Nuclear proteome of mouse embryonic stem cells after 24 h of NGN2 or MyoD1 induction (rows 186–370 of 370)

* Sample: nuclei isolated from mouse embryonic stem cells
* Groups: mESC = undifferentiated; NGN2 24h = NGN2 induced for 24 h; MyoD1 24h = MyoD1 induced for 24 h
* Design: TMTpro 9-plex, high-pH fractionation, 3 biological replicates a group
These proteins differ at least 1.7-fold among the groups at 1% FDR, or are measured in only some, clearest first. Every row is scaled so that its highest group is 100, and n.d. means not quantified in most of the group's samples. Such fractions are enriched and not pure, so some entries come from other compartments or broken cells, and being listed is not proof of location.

| Gene name | Description | mESC | NGN2 24h | MyoD1 24h |
| --- | --- | --- | --- | --- |
| Prph | Peripherin | 100 | 64 | 50 |
| Surf2 | Surfeit locus protein 2 | 100 | 56 | 51 |
| Phf19 | PHD finger protein 19 | 57 | 46 | 100 |
| Flot2 | Flotillin-2 | 100 | 89 | 48 |
| Ctsl | Procathepsin L | 45 | 100 | 90 |
| Zfp106 | Zinc finger protein 106 | 100 | 55 | 54 |
| Uqcrb | Cytochrome b-c1 complex subunit 7 | 51 | 52 | 100 |
| Atp5pb | ATP synthase peripheral stalk subunit b, mitochondrial | 45 | 56 | 100 |
| Chmp4c | Charged multivesicular body protein 4c | 100 | 52 | 100 |
| Atp5pf | ATP synthase peripheral stalk subunit F6, mitochondrial | 49 | 60 | 100 |
| Peg3 | Paternally-expressed gene 3 protein | 44 | 100 | 50 |
| Exosc10 | Exosome complex component 10 | 100 | 59 | 46 |
| Igf2bp3 | Insulin-like growth factor 2 mRNA-binding protein 3 | 62 | 54 | 100 |
| Nherf1 | Na(+)/H(+) exchange regulatory cofactor NHE-RF1 | 50 | 64 | 100 |
| Cdyl2 | Chromodomain Y-like protein 2 | 100 | 51 | 52 |
| Gja1 | Gap junction alpha-1 protein | 100 | 58 | 50 |
| Map1a | Microtubule-associated protein 1A | 52 | 100 | 75 |
| Dars1 | Aspartate--tRNA ligase, cytoplasmic | 50 | 65 | 100 |
| Srgap2 | SLIT-ROBO Rho GTPase-activating protein 2 | 52 | 71 | 100 |
| Zfhx2 | Zinc finger homeobox protein 2 | 100 | 49 | 44 |
| Baz2b | Bromodomain adjacent to zinc finger domain protein 2B | 53 | 100 | 69 |
| Zyx | Zyxin | 100 | 47 | 72 |
| Fanci | Fanconi anemia group I protein homolog | 100 | 43 | 70 |
| Phb2 | Prohibitin-2 | 49 | 61 | 100 |
| Mapre1 | Microtubule-associated protein RP/EB family member 1 | 52 | 100 | 83 |
| Erf | ETS domain-containing transcription factor ERF | 100 | 43 | 59 |
| Syne2 | Nesprin-2 | 55 | 100 | 64 |
| Parvb | Beta-parvin | 100 | 38 | 41 |
| Kif13b | Kinesin family member 13B | 49 | 100 | 81 |
| Nes | Nestin | 53 | 74 | 100 |
| Zfp997 | Zinc finger protein 997 | 100 | 47 | 75 |
| Hmgcs1 | Hydroxymethylglutaryl-CoA synthase, cytoplasmic | 44 | 78 | 100 |
| Cox5a | Cytochrome c oxidase subunit 5A, mitochondrial | 47 | 55 | 100 |
| Pdhb | Pyruvate dehydrogenase E1 component subunit beta, mitochondrial | 52 | 85 | 100 |
| Tmsb4x | Thymosin beta-4 | 65 | 100 | 51 |
| 4930522L14Rik | RIKEN cDNA 4930522L14 gene | 100 | 53 | 43 |
| Acat2 | Acetyl-CoA acetyltransferase, cytosolic | 51 | 96 | 100 |
| Nr2c1 | Nuclear receptor subfamily 2 group C member 1 | 79 | 100 | 53 |
| Lamb1 | Laminin subunit beta-1 | 100 | 81 | 56 |
| Intu | Protein inturned | 100 | 35 | 26 |
| Alpk3 | Alpha-protein kinase 3 | 47 | 86 | 100 |
| Crip2 | Cysteine-rich protein 2 | 100 | 71 | 49 |
| Kif20b | Kinesin-like protein KIF20B | 100 | 53 | 56 |
| Cat | Catalase | 47 | 76 | 100 |
| Atp5po | ATP synthase peripheral stalk subunit OSCP, mitochondrial | 46 | 51 | 100 |
| Hacd2 | Very-long-chain (3R)-3-hydroxyacyl-CoA dehydratase 2 | 100 | 65 | 42 |
| Gipc2 | PDZ domain-containing protein GIPC2 | 100 | 47 | 41 |
| Cyb5a | Cytochrome b5 | 49 | 100 | 84 |
| Nop16 | Nucleolar protein 16 | 100 | 61 | 53 |
| Zfp982 | Zinc finger protein 982 | 100 | 43 | 52 |
| Mapre2 | Microtubule-associated protein RP/EB family member 2 | 54 | 95 | 100 |
| Mcm6 | DNA replication licensing factor MCM6 | 57 | 93 | 100 |
| Pcbp4 | Poly(rC)-binding protein 4 | 48 | 100 | 78 |
| Klf5 | Krueppel-like factor 5 | 100 | 50 | 65 |
| Trerf1 | Transcriptional-regulating factor 1 | 45 | 52 | 100 |
| Sltm | SAFB-like transcription modulator | 100 | 79 | 52 |
| Dock11 | Dedicator of cytokinesis protein 11 | 40 | 47 | 100 |
| Dtl | Denticleless protein homolog | 57 | 63 | 100 |
| Tcf7l1 | Transcription factor 3 | 62 | 52 | 100 |
| Zfp936 | Zinc finger protein 936 | 100 | 61 | 57 |
| Vim | Vimentin | 100 | 82 | 57 |
| Ank3 | Ankyrin-3 | 55 | 71 | 100 |
| Fdps | Farnesyl pyrophosphate synthase | 44 | 100 | 88 |
| Zfp990 | Zinc finger protein 990 | 100 | 54 | 67 |
| Smarcal1 | SWI/SNF-related matrix-associated actin-dependent regulator of chromatin subfamily A-like protein 1 | 49 | 68 | 100 |
| Sipa1l1 | Signal-induced proliferation-associated 1-like protein 1 | 100 | 55 | 71 |
| Cab39 | Calcium-binding protein 39 | 54 | 82 | 100 |
| Rxrb | Retinoic acid receptor RXR-beta | 100 | 55 | 69 |
| Phc1 | Polyhomeotic-like protein 1 | 100 | 54 | 66 |
| Fancd2 | Fanconi anemia group D2 protein homolog | 100 | 50 | 78 |
| Shroom2 | Protein Shroom2 | 100 | 48 | 52 |
| Tle3 | Transducin-like enhancer protein 3 | 57 | 92 | 100 |
| Chd1l | Chromodomain-helicase-DNA-binding protein 1-like | 100 | 57 | 82 |
| Otud6a | OTU domain-containing protein 6A | 68 | 100 | 50 |
| Golph3 | Golgi phosphoprotein 3 | 49 | 83 | 100 |
| Atp5me | ATP synthase F(0) complex subunit e, mitochondrial | 54 | 59 | 100 |
| Trim6 | Tripartite motif-containing protein 6 | 100 | 54 | 77 |
| Hspd1 | 60 kDa heat shock protein, mitochondrial | 57 | 73 | 100 |
| Knop1 | Lysine-rich nucleolar protein 1 | 100 | 54 | 49 |
| Ppp1r18 | Phostensin | 100 | 62 | 56 |
| Rbbp7 | Histone-binding protein RBBP7 | 100 | 67 | 55 |
| Usp54 | Ubiquitin carboxyl-terminal hydrolase 54 | 100 | 43 | 66 |
| Foxo1 | Forkhead box protein O1 | 57 | 48 | 100 |
| Rpa3 | Replication protein A 14 kDa subunit | 55 | 79 | 100 |
| Sec63 | Translocation protein SEC63 homolog | 51 | 73 | 100 |
| Idh2 | Isocitrate dehydrogenase [NADP], mitochondrial | 52 | 77 | 100 |
| Ina | Alpha-internexin | 61 | 100 | 54 |
| Dnajb11 | DnaJ homolog subfamily B member 11 | 57 | 100 | 90 |
| Ckap4 | Cytoskeleton-associated protein 4 | 55 | 64 | 100 |
| Hmgb1 | High mobility group protein B1 | 55 | 100 | 94 |
| Mtcl1 | Microtubule cross-linking factor 1 | 52 | 100 | 69 |
| Ppp1r2 | Protein phosphatase inhibitor 2 | 100 | 51 | 60 |
| Cenpf | Centromere protein F | 92 | 57 | 100 |
| Sh3bp1 | SH3 domain-binding protein 1 | 81 | 49 | 100 |
| E4f1 | Transcription factor E4F1 | 100 | 60 | 56 |
| Sdha | Succinate dehydrogenase [ubiquinone] flavoprotein subunit, mitochondrial | 56 | 84 | 100 |
| Bzw1 | Basic leucine zipper and W2 domain-containing protein 1 | 55 | 68 | 100 |
| Cep170 | Centrosomal protein of 170 kDa | 53 | 100 | 75 |
| Dctn1 | Dynactin subunit 1 | 55 | 100 | 86 |
| Skt | Sickle tail protein | 100 | 57 | 72 |
| Ndufs1 | NADH-ubiquinone oxidoreductase 75 kDa subunit, mitochondrial | 52 | 84 | 100 |
| Riox1 | Ribosomal oxygenase 1 | 100 | 57 | 61 |
| Klf8 | Krueppel-like factor 8 | 100 | 50 | 58 |
| Scpep1 | Retinoid-inducible serine carboxypeptidase | 49 | 100 | 91 |
| Maff | Transcription factor MafF | 100 | 55 | 71 |
| Rnaseh2a | Ribonuclease H2 subunit A | 55 | 76 | 100 |
| Itga6 | Integrin alpha-6 | 70 | 54 | 100 |
| Lactb2 | Endoribonuclease LACTB2 | 53 | 68 | 100 |
| Hspe1 | 10 kDa heat shock protein, mitochondrial | 58 | 57 | 100 |
| Dbi | Acyl-CoA-binding protein | 47 | 62 | 100 |
| Jpt2 | Jupiter microtubule associated homolog 2 | 47 | 100 | 69 |
| Irf2bpl | Probable E3 ubiquitin-protein ligase IRF2BPL | 100 | 57 | 84 |
| Myef2 | Myelin expression factor 2 | 57 | 100 | 78 |
| Gsr | Glutathione reductase, mitochondrial | 56 | 71 | 100 |
| Cotl1 | Coactosin-like protein | 46 | 100 | 66 |
| Zbtb18 | Zinc finger and BTB domain-containing protein 18 | 69 | 100 | 47 |
| Zcchc7 | Zinc finger CCHC domain-containing protein 7 | 100 | 67 | 57 |
| Dnttip1 | Deoxynucleotidyltransferase terminal-interacting protein 1 | 63 | 55 | 100 |
| Actr1a | Alpha-centractin | 48 | 100 | 80 |
| Tmod2 | Tropomodulin-2 | 75 | 100 | 54 |
| Stoml2 | Stomatin-like protein 2, mitochondrial | 55 | 78 | 100 |
| Dtymk | Thymidylate kinase | 54 | 69 | 100 |
| Dclk2 | Serine/threonine-protein kinase DCLK2 | 55 | 100 | 87 |
| Dbt | Lipoamide acyltransferase component of branched-chain alpha-keto acid dehydrogenase complex, mitochondrial | 54 | 100 | 72 |
| Cdc6 | Cell division control protein 6 homolog | 57 | 61 | 100 |
| Zfp992 | Zinc finger protein 992 | 100 | 57 | 66 |
| Sh3pxd2a | SH3 and PX domain-containing protein 2A | 51 | 73 | 100 |
| Kdm4a | Lysine-specific demethylase 4A | 100 | 84 | 50 |
| Dlg3 | Disks large homolog 3 | 56 | 100 | 69 |
| Birc5 | Baculoviral IAP repeat-containing protein 5 | 100 | 57 | 69 |
| Csrp2 | Cysteine and glycine-rich protein 2 | 100 | 56 | 75 |
| Exosc3 | Exosome complex component RRP40 | 100 | 71 | 52 |
| Tuba1c | Tubulin alpha-1C chain | 57 | 100 | 76 |
| Nufip1 | FMR1-interacting protein NUFIP1 | 100 | 51 | 64 |
| Pdcd4 | Programmed cell death protein 4 | 53 | 100 | 76 |
| Mettl16 | RNA N(6)-adenosine-methyltransferase METTL16 | 100 | 67 | 55 |
| Rpa2 | Replication protein A 32 kDa subunit | 57 | 81 | 100 |
| Cdt1 | DNA replication factor Cdt1 | 57 | 100 | 64 |
| 1500009L16Rik | RIKEN cDNA 1500009L16 gene | 79 | 100 | 52 |
| Jup | Junction plakoglobin | 100 | 57 | 50 |
| Trps1 | Zinc finger transcription factor Trps1 | 100 | 55 | 78 |
| Exosc5 | Exosome complex component RRP46 | 100 | 62 | 54 |
| Flot1 | Flotillin | 100 | 94 | 52 |
| Rpl34 | Large ribosomal subunit protein eL34 | 52 | 80 | 100 |
| Ndufb7 | NADH dehydrogenase [ubiquinone] 1 beta subcomplex subunit 7 | 52 | 76 | 100 |
| Limch1 | LIM and calponin homology domains-containing protein 1 | 68 | 100 | 57 |
| Pelp1 | Proline-, glutamic acid- and leucine-rich protein 1 | 100 | 58 | 57 |
| Utp3 | Something about silencing protein 10 | 100 | 72 | 57 |
| Suclg1 | Succinate--CoA ligase [ADP/GDP-forming] subunit alpha, mitochondrial | 57 | 100 | 92 |
| Atp1a1 | Sodium/potassium-transporting ATPase subunit alpha-1 | 53 | 57 | 100 |
| Rnaseh2b | Ribonuclease H2 subunit B | 54 | 79 | 100 |
| Tnpo2 | Transportin-2 | 57 | 87 | 100 |
| Rpl10a | Ribosomal protein | 100 | 64 | 57 |
| Znhit6 | Box C/D snoRNA protein 1 | 56 | 100 | 71 |
| Acsl3 | Long-chain-fatty-acid--CoA ligase 3 | 52 | 62 | 100 |
| Uqcrfs1 | Cytochrome b-c1 complex subunit Rieske, mitochondrial | 56 | 54 | 100 |
| Hk2 | Hexokinase-2 | 60 | 55 | 100 |
| Rnpep | Aminopeptidase B | 56 | 100 | 91 |
| Cul4a | Cullin-4A | 54 | 94 | 100 |
| Mcm5 | DNA replication licensing factor MCM5 | 56 | 83 | 100 |
| Rpl37 | Large ribosomal subunit protein eL37 | 100 | 55 | 66 |
| Ddx52 | Probable ATP-dependent RNA helicase DDX52 | 100 | 79 | 58 |
| Rgs10 | Regulator of G-protein signaling 10 | 57 | 100 | 77 |
| Ppm1b | Protein-serine/threonine phosphatase | 58 | 82 | 100 |
| Gdi1 | Rab GDP dissociation inhibitor alpha | 57 | 100 | 70 |
| Tpm2 | Tropomyosin beta chain | 100 | 93 | 56 |
| Exoc6b | Exocyst complex component 6B | 71 | 100 | 55 |
| P4ha1 | Procollagen-proline 4-dioxygenase | 55 | 100 | 71 |
| H2bc26 | Histone H2B type 3-B | 83 | 100 | 55 |
| Q3TTL0 | Uncharacterized protein C3orf38 homolog | 100 | 57 | 54 |
| Impdh1 | Inosine-5'-monophosphate dehydrogenase | 100 | 48 | 82 |
| Zfp978 | Zinc finger protein 978 | 100 | 59 | 51 |
| Bms1 | BMS1 homolog, ribosome assembly protein (Yeast) | 100 | 68 | 57 |
| Hspa1a | Heat shock 70 kDa protein 1A | 100 | 71 | 52 |
| Sall2 | Sal-like protein 2 | 54 | 100 | 85 |
| Rbm38 | RNA-binding protein 38 | 61 | 57 | 100 |
| Ppp1cc | Serine/threonine-protein phosphatase PP1-gamma catalytic subunit | 100 | 58 | 61 |
| Uchl1 | Ubiquitin carboxyl-terminal hydrolase isozyme L1 | 82 | 100 | 54 |
| Bckdk | Protein-serine/threonine kinase | 48 | 84 | 100 |
| Grid2ip | Delphilin | 100 | 75 | 56 |
| Acly | ATP-citrate synthase | 57 | 100 | 95 |
| Strbp | Spermatid perinuclear RNA-binding protein | 80 | 100 | 58 |
| Hmgn1 | Non-histone chromosomal protein HMG-14 | 100 | 84 | 54 |
| Cdca7 | Cell division cycle-associated protein 7 | 88 | 57 | 100 |
| Pde6d | Retinal rod rhodopsin-sensitive cGMP 3',5'-cyclic phosphodiesterase subunit delta | 56 | 100 | 93 |